## Proteome of mouse RAW264.7 macrophages: untreated, IFN-γ plus LPS, and IL-4 (rows 1–160 of 321)

RAW264.7 is a mouse macrophage-like cell line. Untreated cells served as the M0 state. Classical M1 activation was induced with interferon-γ plus bacterial lipopolysaccharide (LPS) for 24 h, and alternative M2 activation with interleukin-4 for 48 h. Whole-cell protein was measured by label-free mass spectrometry.

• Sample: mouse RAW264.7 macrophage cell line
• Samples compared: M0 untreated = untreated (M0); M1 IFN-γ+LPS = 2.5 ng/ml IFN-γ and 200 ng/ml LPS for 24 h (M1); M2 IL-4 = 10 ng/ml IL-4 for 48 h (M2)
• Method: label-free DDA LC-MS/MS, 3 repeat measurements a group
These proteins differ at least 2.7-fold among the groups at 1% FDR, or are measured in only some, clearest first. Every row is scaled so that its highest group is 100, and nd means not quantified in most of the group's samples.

symbol	protein name	M0 untreated	M1 IFN-γ+LPS	M2 IL-4
Ptgs2	Prostaglandin G/H synthase 2	<1	100	<1
Acod1	Cis-aconitate decarboxylase	<1	100	<1
Il1rn	Interleukin-1 receptor antagonist protein	<1	100	<1
Ass1	Argininosuccinate synthase	1	100	4
Nos2	Nitric oxide synthase, inducible	3	100	5
Cmpk2	UMP-CMP kinase 2, mitochondrial	3	100	3
Cd40	Tumor necrosis factor receptor superfamily member 5	nd	100	<1
Spp1	Osteopontin	7	100	2
Ifit2	Interferon-induced protein with tetratricopeptide repeats 2	3	100	2
Ifit3	Interferon-induced protein with tetratricopeptide repeats 3	2	100	11
Plaur	Urokinase plasminogen activator surface receptor	<1	100	<1
Clec10a	C-type lectin domain family 10 member A	<1	2	100
Il1a	Interleukin-1 alpha	2	100	1
Oasl1	2'-5'-oligoadenylate synthase-like protein 1	9	100	7
Upp1	Uridine phosphorylase 1	<1	100	nd
Ifit1	Antiviral innate immune response effector IFIT1	6	100	6
Isg15	Ubiquitin-like protein ISG15	5	100	2
Mt2	Metallothionein-2	6	100	8
Rsad2	S-adenosylmethionine-dependent nucleotide dehydratase RSAD2	2	100	nd
Irgm1	Immunity-related GTPase family M protein 1	14	100	9
Mt1	Metallothionein-1	8	100	8
Gbp3	Guanylate-binding protein 3	5	100	4
Lgals9	Galectin-9	6	100	4
Ifi44	Interferon-induced protein 44	21	100	11
Ifitm3	Interferon-induced transmembrane protein 3	31	100	10
Gbp5	Guanylate-binding protein 5	4	100	3
Itga5	Integrin alpha-5	36	100	4
Cd86	T-lymphocyte activation antigen CD86	3	100	12
Mpeg1	Macrophage-expressed gene 1 protein	58	100	12
Sqstm1	Sequestosome-1	20	100	12
Slc15a3	Solute carrier family 15 member 3	2	100	nd
Fosl2	Fos-related antigen 2	5	100	6
Usp18	Ubl carboxyl-terminal hydrolase 18	5	100	28
Oas2	2'-5'-oligoadenylate synthase 2	9	100	1
Fnip2	Folliculin-interacting protein 2	nd	100	3
Hmox1	Heme oxygenase 1	3	100	4
Serpine1	Plasminogen activator inhibitor 1	8	100	7
Pyhin1	Pyrin and HIN domain-containing protein 1	5	100	4
Marcksl1	MARCKS-related protein	11	100	8
Parp14	Protein mono-ADP-ribosyltransferase PARP14	16	100	11
Pgam2	Phosphoglycerate mutase 2	79	13	100
Trafd1	TRAF-type zinc finger domain-containing protein 1	4	100	7
Abt1	Activator of basal transcription 1	76	3	100
Fxn	Frataxin, mitochondrial	10	100	11
Ifi44l	Interferon-induced protein 44-like	24	100	15
Pxn	Paxillin	100	29	17
Gch1	GTP cyclohydrolase 1	6	100	2
Ifi204	Interferon-activable protein 204	14	100	13
Arf2	ADP-ribosylation factor 2	4	100	6
Mak16	Protein MAK16 homolog	100	12	97
Sp110	Sp110 nuclear body protein	14	100	15
Calcrl	Calcitonin gene-related peptide type 1 receptor	28	100	7
Ifih1	Interferon-induced helicase C domain-containing protein 1	8	100	6
Sp100	Nuclear autoantigen Sp-100	17	100	12
Oxr1	Oxidation resistance protein 1	89	10	100
Trex1	Three-prime repair exonuclease 1	15	100	14
Abca3	Phospholipid-transporting ATPase ABCA3	2	100	2
H3c2	Histone H3.2	2	100	nd
Samsn1	SAM domain-containing protein SAMSN-1	6	67	100
Cpd	Carboxypeptidase D	10	100	10
Il1b	Interleukin-1 beta	6	100	7
Casp6	Caspase-6	10	27	100
Uhrf1	E3 ubiquitin-protein ligase UHRF1	100	10	54
Ahcyl2	Putative adenosylhomocysteinase 3	17	100	18
Chlsn	Cholesin	100	16	14
Rnf213	E3 ubiquitin-protein ligase RNF213	27	100	23
Etv3	ETS translocation variant 3	10	45	100
Gbp2	Guanylate-binding protein 2	15	100	11
Tgfb1	Transforming growth factor beta-1 proprotein	14	100	4
Stat2	Signal transducer and activator of transcription 2	23	100	19
Glipr2	Golgi-associated plant pathogenesis-related protein 1	5	100	nd
Isg20	Interferon-stimulated gene 20 kDa protein	5	100	9
Adam8	Disintegrin and metalloproteinase domain-containing protein 8	6	100	14
Ifi35	Interferon-induced 35 kDa protein homolog	19	100	16
Glrx	Glutaredoxin-1	21	100	25
Mlkl	Mixed lineage kinase domain-like protein	23	100	12
Slc2a1	Solute carrier family 2, facilitated glucose transporter member 1	19	100	23
Hmgcs1	Hydroxymethylglutaryl-CoA synthase, cytoplasmic	22	100	18
Pld3	5'-3' exonuclease PLD3	10	100	7
Sass6	Spindle assembly abnormal protein 6 homolog	100	12	96
Mov10	Putative helicase MOV-10	17	100	18
Gpr84	G-protein coupled receptor 84	54	100	8
Clec4e	C-type lectin domain family 4 member E	10	100	nd
Slfn5	Schlafen family member 5	6	100	4
Ctsl	Procathepsin L	22	100	37
Zbp1	Z-DNA-binding protein 1	9	100	8
Slpi	Antileukoproteinase	18	100	16
Siglec1	Sialoadhesin	23	100	23
Cd74	H-2 class II histocompatibility antigen gamma chain	28	17	100
Rbl1	Retinoblastoma-like protein 1	100	5	49
Rrm2	Ribonucleoside-diphosphate reductase subunit M2	100	9	83
Pnp	Purine nucleoside phosphorylase	21	100	19
Serinc3	Serine incorporator 3	100	11	70
Stat1	Signal transducer and activator of transcription 1	31	100	20
Dhx58	ATP-dependent RNA helicase DHX58	15	100	24
Oas1a	2'-5'-oligoadenylate synthase 1A	35	100	22
Lcp2	Lymphocyte cytosolic protein 2	36	100	24
Lgals3bp	Galectin-3-binding protein	33	100	22
Sdcbp	Syntenin-1	21	100	18
Basp1	Brain acid soluble protein 1	17	100	20
H3-3a	Histone H3.3	nd	100	3
Cd14	Monocyte differentiation antigen CD14	65	100	30
Adgre1	Adhesion G protein-coupled receptor E1	23	14	100
Noc3l	Nucleolar complex protein 3 homolog	80	27	100
Nt5c3a	Cytosolic 5'-nucleotidase 3A	28	100	29
Txnip	Thioredoxin-interacting protein	58	20	100
Itga4	Integrin alpha-4	100	7	31
Gbp1	Guanylate-binding protein 1	5	100	6
Rigi	Antiviral innate immune response receptor RIG-I	28	100	22
Micall2	MICAL-like protein 2	10	100	10
Arg2	Arginase-2, mitochondrial	8	100	nd
Abl2	Tyrosine-protein kinase ABL2	84	18	100
Glul	Glutamine synthetase	93	13	100
Phactr4	Phosphatase and actin regulator 4	100	13	39
Rasa3	Ras GTPase-activating protein 3	77	9	100
Zc3h13	Zinc finger CCCH domain-containing protein 13	41	100	26
Atm	Serine-protein kinase ATM	56	9	100
Gk	Glycerol kinase	24	100	24
Sptbn1	Spectrin beta chain, non-erythrocytic 1	47	26	100
Daxx	Death domain-associated protein 6	19	100	13
Cstb	Cystatin-B	39	100	30
Tyw1	S-adenosyl-L-methionine-dependent tRNA 4-demethylwyosine synthase TYW1	24	100	13
Nusap1	Nucleolar and spindle-associated protein 1	98	12	100
Plek	Pleckstrin	33	100	37
Tapbp	Tapasin	31	100	31
Fads2	Acyl-CoA 6-desaturase	100	16	56
H2-L	H-2 class I histocompatibility antigen, L-D alpha chain	31	100	35
Parp12	Protein mono-ADP-ribosyltransferase PARP12	15	100	10
Prdx5	Peroxiredoxin-5, mitochondrial	34	100	38
Mapre2	Microtubule-associated protein RP/EB family member 2	16	100	23
Dlgap5	Disks large-associated protein 5	100	16	95
Csf1r	Macrophage colony-stimulating factor 1 receptor	69	14	100
Atxn2	Ataxin-2	17	100	17
Smpd2	Sphingomyelin phosphodiesterase 2	90	19	100
Fabp5	Fatty acid-binding protein 5	35	100	27
Gtf2i	General transcription factor II-I	100	48	35
Calhm2	Calcium homeostasis modulator protein 2	93	13	100
Rnf149	E3 ubiquitin-protein ligase RNF149	16	100	9
Hemk2	Methyltransferase HEMK2	96	16	100
Lpl	Lipoprotein lipase	100	13	58
C2cd5	C2 domain-containing protein 5	nd	100	7
Fcer1g	High affinity immunoglobulin epsilon receptor subunit gamma	38	100	36
Parp10	Protein mono-ADP-ribosyltransferase PARP10	32	100	30
Junb	Transcription factor JunB	24	100	23
Ifi211	Interferon-activable protein 211	7	100	7
Kctd12	BTB/POZ domain-containing protein KCTD12	26	100	40
Retsat	All-trans-retinol 13,14-reductase	81	10	100
Lrrc25	Leucine-rich repeat-containing protein 25	11	100	77
Smarca2	SWI/SNF-related matrix-associated actin-dependent regulator of chromatin subfamily A member 2	100	15	89
Gabpb2	GA-binding protein subunit beta-2	100	17	97
Helz2	3'-5' exoribonuclease HELZ2	13	100	10
Ciao3	Cytosolic iron-sulfur assembly component 3	100	21	83
Tm9sf1	Transmembrane 9 superfamily member 1	27	18	100
Furin	Furin	27	100	35
Nmi	N-myc-interactor	33	100	34
Mndal	Myeloid cell nuclear differentiation antigen-like protein	34	100	29
Becn1	Beclin-1	100	15	97
Itgb7	Integrin beta-7	11	nd	100
Acta1	Actin, alpha skeletal muscle	35	100	33
Raet1a	Retinoic acid early-inducible protein 1-alpha	100	29	83

Proteins that peak after IFN-γ plus LPS form a textbook classical-activation set: inducible nitric oxide synthase (Nos2) with argininosuccinate synthase (Ass1), which recycles citrulline to arginine for nitric oxide production, the itaconate-producing enzyme Acod1, cyclooxygenase-2 (Ptgs2), and interferon-stimulated proteins such as Ifit1–3, Isg15, Rsad2 and Cmpk2. The IL-4 response is much narrower. Its clearest marker is the galactose-type lectin Clec10a (MGL), which is barely detectable in the other two states. For each state, three cultures were pooled into one sample, and the three replicates are repeat instrument runs of that pool. They are technical replicates and do not capture biological variation.